Title: Lipid profiles of mouse bone marrow-derived macrophages stimulated through different Toll-like receptors, with or without acetylated LDL loading [1-198 of 396]

Bone marrow-derived macrophages from male C57BL/6J mice were either left unloaded or briefly loaded with acetylated LDL. They were then stimulated for 48 h with ligands for TLR2, TLR3, TLR4, TLR7 or TLR9, or mock-treated. Acetylated LDL is taken up through scavenger receptors, and its cholesterol is re-esterified inside the cell, which makes it a common model for foam-cell formation in atherosclerosis. Lipids were measured by direct-infusion shotgun lipidomics, which reports lipid classes and their fatty acyl compositions.

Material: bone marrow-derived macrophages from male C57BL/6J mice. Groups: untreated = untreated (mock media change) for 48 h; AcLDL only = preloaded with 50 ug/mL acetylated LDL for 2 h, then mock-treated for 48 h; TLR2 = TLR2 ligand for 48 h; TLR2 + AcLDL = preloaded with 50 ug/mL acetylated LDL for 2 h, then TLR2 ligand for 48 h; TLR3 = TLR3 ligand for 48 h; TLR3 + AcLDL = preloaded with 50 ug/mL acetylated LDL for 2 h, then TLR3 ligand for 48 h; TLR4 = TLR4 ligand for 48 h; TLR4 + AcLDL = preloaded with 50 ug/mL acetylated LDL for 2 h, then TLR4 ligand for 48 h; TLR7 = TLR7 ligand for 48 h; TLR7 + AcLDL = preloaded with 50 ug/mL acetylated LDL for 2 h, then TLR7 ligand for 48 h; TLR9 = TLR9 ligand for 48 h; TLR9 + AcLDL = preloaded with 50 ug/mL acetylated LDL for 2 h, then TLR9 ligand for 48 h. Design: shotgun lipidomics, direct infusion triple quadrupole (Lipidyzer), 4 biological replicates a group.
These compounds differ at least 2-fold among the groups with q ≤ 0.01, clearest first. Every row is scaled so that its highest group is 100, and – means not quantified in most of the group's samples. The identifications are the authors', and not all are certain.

Metabolite,untreated,AcLDL only,TLR2,TLR2 + AcLDL,TLR3,TLR3 + AcLDL,TLR4,TLR4 + AcLDL,TLR7,TLR7 + AcLDL,TLR9,TLR9 + AcLDL
CE 22:5,<1,69,<1,65,6,100,4,42,<1,64,<1,51
CE 18:2,<1,64,<1,73,<1,94,<1,64,<1,100,<1,71
CE 20:3,<1,55,<1,60,4,100,1,37,<1,75,<1,53
TG 16:0_36:4,<1,7,<1,10,2,35,4,100,<1,68,<1,15
CE 20:1,<1,71,<1,71,15,100,12,45,<1,74,<1,68
TG 18:2_32:0,<1,12,<1,14,2,44,4,100,<1,63,<1,18
CE 18:0,<1,52,<1,43,5,100,5,48,<1,57,<1,40
TG 18:2_34:1,<1,9,<1,15,2,39,5,100,<1,76,<1,20
TG 18:2_36:2,<1,12,<1,20,2,49,4,100,<1,85,<1,23
CE 20:5,<1,64,<1,56,2,100,1,44,<1,60,<1,44
CE 18:1,<1,63,<1,67,7,100,6,56,<1,89,<1,69
CE 14:0,<1,59,<1,66,5,100,5,63,<1,100,<1,72
TG 16:0_34:3,<1,5,<1,8,2,28,6,100,<1,62,<1,14
TG 18:1_36:4,<1,6,<1,12,3,36,6,100,<1,79,<1,16
TG 16:0_36:3,<1,9,<1,15,4,42,8,100,<1,79,<1,21
TG 16:0_32:2,<1,7,<1,12,4,38,12,100,2,71,2,19
CE 22:6,<1,62,<1,68,5,100,3,53,<1,78,<1,56
TG 18:1_34:3,<1,4,<1,9,3,28,7,100,<1,70,<1,15
TG 14:0_34:2,<1,8,<1,15,5,42,14,100,3,74,3,22
CE 18:3,<1,61,<1,67,<1,97,<1,71,<1,100,<1,72
TG 16:1_34:2,<1,4,<1,8,3,26,11,100,3,65,2,14
TG 18:2_34:0,<1,22,<1,24,5,68,9,100,<1,66,<1,25
TG 16:0_34:2,<1,11,<1,14,4,44,14,100,2,66,2,20
CE 20:4,<1,66,<1,54,3,100,<1,32,<1,51,<1,37
CE 16:0,<1,58,<1,52,4,100,4,55,<1,75,<1,51
TG 18:1_36:3,<1,9,<1,18,6,43,12,100,<1,90,<1,24
TG 18:1_32:2,<1,7,1,15,5,39,14,100,3,80,2,23
CE 15:0,<1,53,<1,61,6,100,6,55,<1,81,<1,59
CE 17:0,<1,65,<1,70,6,100,6,57,<1,86,<1,66
TG 18:1_34:2,<1,9,<1,15,5,40,17,100,2,77,2,22
TG 18:0_36:4,<1,18,<1,23,6,62,14,100,<1,75,<1,23
TG 18:2_36:1,<1,20,<1,29,7,69,13,100,<1,87,<1,31
CE 16:1,<1,51,<1,66,4,85,4,60,<1,100,<1,69
TG 18:0_36:3,<1,23,<1,31,12,73,20,100,<1,85,<1,32
TG 16:0_33:2,<1,20,1,34,10,49,17,82,8,100,4,40
TG 20:4_32:0,<1,12,<1,17,14,70,37,100,1,62,<1,19
TG 20:4_36:2,<1,13,<1,19,10,64,24,100,<1,66,<1,17
TG 20:4_32:1,<1,5,<1,10,11,44,27,100,2,66,1,14
TG 18:0_34:2,<1,25,1,28,11,75,26,100,3,66,2,28
PC 18:2/18:2,<1,61,<1,77,1,72,1,34,<1,93,<1,100
TG 18:1_38:4,2,19,<1,32,31,78,53,92,2,100,<1,35
TG 22:6_32:0,<1,15,<1,17,26,66,50,100,1,65,<1,18
TG 20:4_34:1,<1,9,<1,16,15,56,43,100,1,69,<1,19
TG 22:6_34:1,1,12,<1,17,27,55,57,100,2,77,<1,20
TG 16:0_38:4,<1,21,<1,30,21,85,36,100,1,96,<1,31
TG 16:0_40:6,1,21,<1,32,35,92,57,100,2,94,<1,29
TG 16:0_38:5,<1,14,<1,21,20,68,39,100,1,79,<1,22
TG 18:0_38:4,2,37,1,45,46,100,67,75,2,74,<1,36
TG 18:1_30:1,<1,3,4,7,19,24,59,100,12,65,10,14
TG 18:0_38:5,2,30,1,39,46,100,76,95,2,77,<1,30
TG 14:0_32:1,<1,6,6,13,26,33,100,80,21,63,20,25
TG 16:0_40:4,2,26,<1,37,44,100,50,64,2,72,<1,31
TG 22:5_36:2,2,27,<1,42,33,100,44,96,2,98,1,33
TG 16:0_30:0,<1,13,6,17,29,48,100,80,16,56,19,25
TG 14:0_32:0,<1,12,6,16,30,44,100,70,15,51,18,24
TG 22:6_36:1,2,19,<1,27,64,83,100,83,2,67,<1,21
TG 20:4_36:1,2,23,1,33,38,82,100,98,3,70,<1,26
TG 14:0_34:1,<1,10,6,17,31,42,100,78,17,65,15,27
TG 16:0_40:5,2,25,1,35,50,100,67,78,2,75,<1,30
TG 18:1_38:5,1,13,<1,24,31,68,59,100,2,93,1,25
TG 20:2_32:0,<1,30,1,41,22,91,27,100,2,95,2,44
TG 20:2_36:2,1,24,<1,44,20,76,22,73,2,100,1,46
TG 18:1_30:0,<1,10,7,18,33,43,100,82,17,67,15,29
TG 18:1_40:5,3,22,1,38,79,95,100,77,3,85,1,32
TG 16:0_38:3,1,23,1,35,25,79,35,91,2,100,1,42
TG 20:1_34:2,1,24,2,38,20,88,35,100,6,92,5,44
TG 14:0_36:2,1,15,4,29,33,66,80,100,12,88,9,36
TG 22:6_33:1,1,16,1,29,40,45,35,66,5,100,1,31
TG 20:2_34:1,1,19,1,37,23,70,30,85,3,100,2,43
TG 20:3_32:0,1,15,1,20,29,82,34,100,2,78,2,24
TG 22:4_34:1,2,21,1,35,47,100,55,77,2,83,1,28
TG 20:3_34:1,2,11,1,21,32,69,41,100,2,90,1,26
TG 20:4_36:0,3,38,1,36,42,85,100,66,2,41,1,21
TG 22:5_34:0,3,32,1,36,74,100,93,69,2,55,1,24
TG 20:4_34:0,2,29,1,32,30,97,80,100,2,59,1,25
TG 16:1_36:2,1,8,4,15,17,40,61,100,11,74,8,21
TG 22:5_36:1,3,24,1,35,86,85,100,63,3,64,1,27
TG 16:1_32:0,1,8,7,12,20,39,82,100,15,59,17,20
TG 14:0_34:0,1,14,6,17,40,43,100,47,13,33,14,19
TG 16:1_32:1,1,4,7,9,17,27,80,100,20,64,19,19
TG 16:0_32:1,1,10,7,16,26,43,98,100,19,68,19,25
TG 22:5_32:0,2,26,1,33,52,95,74,100,3,81,1,27
TG 18:1_38:3,2,20,1,37,37,71,50,81,2,100,1,42
PE 18:2/18:2,1,28,2,45,2,26,2,18,3,71,3,100
TG 18:0_30:0,1,14,6,17,42,42,100,44,13,30,14,20
TG 22:5_34:1,2,21,1,32,57,82,84,100,3,93,2,30
TG 12:0_36:4,1,3,4,4,3,17,6,100,5,50,5,10
TG 14:1_34:1,1,3,3,5,14,16,24,100,7,77,6,8
TG 16:1_30:0,1,6,6,11,22,35,92,100,20,70,21,23
TG 18:1_32:1,1,7,8,16,31,36,100,91,20,70,16,24
TG 16:0_36:2,1,19,4,25,25,63,71,100,9,82,7,31
TG 16:1_34:1,2,6,7,12,22,32,86,100,17,69,15,20
TG 18:0_38:3,4,47,2,59,61,100,73,74,3,85,2,47
TG 15:0_36:2,2,18,6,32,35,57,84,100,21,91,10,37
TG 14:0_36:1,2,11,6,18,48,40,100,42,14,34,12,20
TG 18:1_31:0,2,16,9,25,43,41,100,63,44,68,21,32
TG 16:0_31:0,2,21,9,26,39,46,100,64,47,57,31,30
TG 16:0_37:3,2,22,2,41,31,61,30,76,4,100,2,51
TG 20:1_32:1,2,8,9,17,51,34,100,41,24,38,21,22
TG 12:0_34:1,2,3,7,5,11,21,26,100,11,53,12,9
TG 16:0_32:0,2,23,8,21,33,62,100,98,15,60,18,27
TG 15:0_34:1,2,14,8,23,34,41,100,81,27,71,16,29
TG 18:2_35:2,2,13,2,26,6,44,7,98,3,100,3,34
TG 20:4_36:4,2,6,2,9,5,39,6,100,3,63,3,10
TG 20:2_34:0,2,43,2,51,38,100,41,77,3,78,2,45
TG 16:0_40:1,2,12,4,17,52,77,100,60,8,41,8,20
TG 18:1_33:0,2,13,6,20,48,37,100,53,24,48,11,23
TG 20:3_34:0,4,30,2,33,52,100,68,90,2,73,2,32
TG 18:0_32:1,2,11,7,16,39,40,100,55,14,34,14,17
TG 16:0_34:1,2,17,7,20,32,53,100,96,14,70,14,27
TG 18:0_31:0,2,17,7,19,46,38,100,35,31,27,18,18
TG 18:1_32:0,2,17,7,20,35,52,100,91,15,68,14,26
TG 16:0_33:0,2,21,7,23,46,45,100,55,31,46,17,25
TG 20:3_36:1,5,27,3,44,76,100,99,98,4,100,2,43
TG 16:0_40:2,2,21,4,34,51,100,81,86,10,82,7,39
TG 16:0_33:1,2,24,9,35,52,51,100,70,49,86,23,44
TG 18:1_40:1,2,9,3,16,59,57,100,50,8,41,6,21
TG 18:1_34:1,2,10,7,17,35,40,100,80,14,68,11,24
TG 18:1_31:1,2,11,10,27,48,44,100,80,51,96,22,39
TG 14:0_36:0,2,15,6,19,55,45,100,32,13,25,13,17
TG 16:0_35:2,2,21,5,36,36,53,50,74,24,100,9,46
TG 16:1_35:2,2,11,6,26,30,45,54,97,20,100,10,37
TG 15:0_32:0,2,17,8,19,32,44,100,83,28,57,20,27
TG 18:0_33:1,2,15,7,20,56,33,100,35,27,36,11,21
TG 18:1_36:2,2,17,5,28,38,61,97,100,11,95,6,34
TG 20:2_36:1,3,36,2,57,59,96,62,78,4,100,3,55
TG 20:1_32:0,2,16,9,19,57,46,100,40,19,35,20,22
TG 18:0_33:0,2,15,6,17,50,34,100,31,18,23,10,14
TG 16:1_34:0,2,11,8,14,31,41,100,74,15,42,15,18
TG 22:5_36:4,2,13,4,20,10,64,12,100,6,92,6,19
TG 18:1_35:0,2,12,6,16,54,32,100,39,14,35,7,18
TG 16:1_36:1,2,8,7,12,37,33,100,59,15,41,13,15
TG 16:0_38:0,3,22,6,26,60,80,100,59,10,53,10,23
TG 16:0_36:1,3,16,6,19,44,45,100,51,12,39,10,19
TG 16:0_34:0,3,24,7,20,41,54,100,62,12,38,13,20
TG 16:0_35:1,3,17,7,25,58,41,100,49,27,53,13,28
TG 18:0_32:0,3,24,7,20,45,53,100,55,11,33,13,18
PC 14:0/18:2,3,32,8,54,8,57,9,32,10,88,10,100
TG 16:0_38:1,3,17,7,20,64,54,100,42,13,36,12,22
TG 17:0_34:0,3,18,7,17,42,41,100,49,11,31,10,18
TG 18:1_33:1,3,14,8,28,53,40,100,63,39,84,15,38
TG 14:0_35:1,2,13,8,24,62,37,100,42,36,52,17,31
TG 20:0_34:1,3,20,8,25,62,70,100,61,13,46,14,26
TG 18:0_35:1,3,11,5,14,54,29,100,26,13,23,7,12
TG 16:0_35:0,3,20,7,22,59,44,100,43,22,38,13,21
TG 15:0_36:1,3,12,7,17,45,32,100,39,20,33,11,16
TG 18:0_34:1,3,17,6,19,45,46,100,51,11,35,9,18
PE P-16:0/16:1,6,4,28,4,4,4,7,3,100,6,94,5
TG 16:1_35:1,3,9,8,15,43,30,100,62,23,54,14,23
TG 18:1_40:2,3,18,5,37,75,92,100,75,11,93,6,45
TG 18:1_34:0,3,16,6,18,44,43,100,52,11,38,10,18
TG 16:0_38:2,3,29,7,40,58,89,100,81,15,83,12,43
TG 15:0_34:0,3,16,7,20,42,41,100,52,23,37,15,20
TG 17:0_32:0,3,21,8,23,37,52,100,90,15,55,16,28
TG 17:0_34:1,3,13,7,19,38,43,100,79,16,57,13,25
TG 17:0_36:2,3,21,6,31,37,66,98,100,11,84,8,37
TG 17:0_36:1,3,12,7,16,45,31,100,39,12,30,9,17
TG 18:1_36:1,3,10,5,15,48,33,100,40,10,36,7,16
TG 18:1_37:4,3,24,3,46,56,60,42,65,7,100,3,40
TG 16:0_36:7,3,19,6,21,58,41,100,43,21,35,12,20
TG 18:0_36:2,3,32,4,36,50,74,100,73,8,63,5,32
PE 16:0/18:2,3,30,14,59,3,41,9,31,23,78,24,100
TG 18:1_35:1,3,8,6,16,48,26,100,43,17,42,9,18
TG 20:1_34:1,3,11,9,18,58,36,100,36,18,37,14,22
PE P-18:2/20:4,5,60,3,92,5,29,4,17,3,100,4,87
TG 20:1_30:0,2,10,8,18,53,38,100,32,21,36,19,24
TG 16:0_37:1,3,16,8,22,66,41,100,41,20,42,12,25
TG 16:0_36:0,3,21,6,19,50,51,100,39,11,27,11,16
TG 18:1_38:0,3,15,6,23,72,64,100,53,10,53,7,21
TG 18:1_29:0,3,12,10,25,43,41,100,80,51,79,25,36
TG 18:1_37:2,3,12,5,22,62,37,100,48,13,60,6,28
TG 18:1_37:1,3,10,6,16,67,30,100,33,15,33,7,18
PE P-18:1/16:1,12,6,43,6,5,5,9,3,93,10,100,10
TG 17:0_32:1,3,11,12,18,35,39,100,84,27,56,25,27
TG 16:0_37:2,3,22,7,34,62,55,100,68,21,77,11,40
PE 16:0/16:1,4,4,39,7,4,5,10,4,88,13,100,12
TG 20:0_36:2,4,36,7,43,62,100,84,66,8,59,7,35
PE 18:1/18:2,6,26,23,48,4,31,10,29,29,78,33,100
PC 18:2/20:4,8,90,5,100,10,81,8,44,4,88,4,72
TG 16:1_33:1,4,13,12,25,40,44,97,91,48,100,24,37
TG 16:1_33:0,3,12,9,20,37,42,100,76,29,59,19,24
TG 18:0_34:0,4,23,6,19,54,45,100,33,10,21,9,13
TG 20:1_36:2,4,22,7,35,68,62,100,50,15,58,10,35
TG 20:1_34:0,4,16,8,18,68,38,100,23,15,21,13,17
TG 18:1_36:0,4,14,6,16,54,37,100,33,10,27,8,15
TG 20:1_36:1,4,12,7,16,75,27,100,19,14,21,9,14
TG 18:0_36:1,4,17,5,17,57,36,100,28,8,22,7,14
PC 16:0/18:2,4,53,9,71,8,82,11,49,9,93,11,100
TG 18:1_38:2,4,18,7,31,66,60,100,58,13,69,9,35
TG 16:1_38:2,4,14,8,27,52,69,100,93,19,84,15,35
DG 16:0_18:2,3,49,6,55,7,69,9,84,9,80,11,100
TG 18:0_38:2,4,28,5,35,75,65,100,43,9,46,6,29
PE 18:1/16:1,9,5,49,6,8,6,14,4,84,11,100,11
TG 16:1_36:0,4,11,7,13,42,38,100,45,15,29,14,12
TG 18:0_36:0,5,19,7,19,62,42,100,27,9,19,10,14
TG 16:1_31:0,5,13,14,26,33,39,100,85,49,74,35,30
PC 18:2/16:1,6,33,13,55,8,55,9,39,15,98,17,100
PE 18:0/18:2,6,45,13,78,10,65,17,55,19,97,18,100

Cholesteryl esters were barely detected without acetylated LDL. In loaded cells they were highest after the TLR3 ligand or, for some species, the TLR7 ligand. Most triacylglycerols carrying polyunsaturated chains peaked in cells given the TLR4 ligand together with acetylated LDL, with the TLR7 ligand plus loading usually next. This fits the known tendency of TLR4 activation to promote triglyceride storage in macrophages.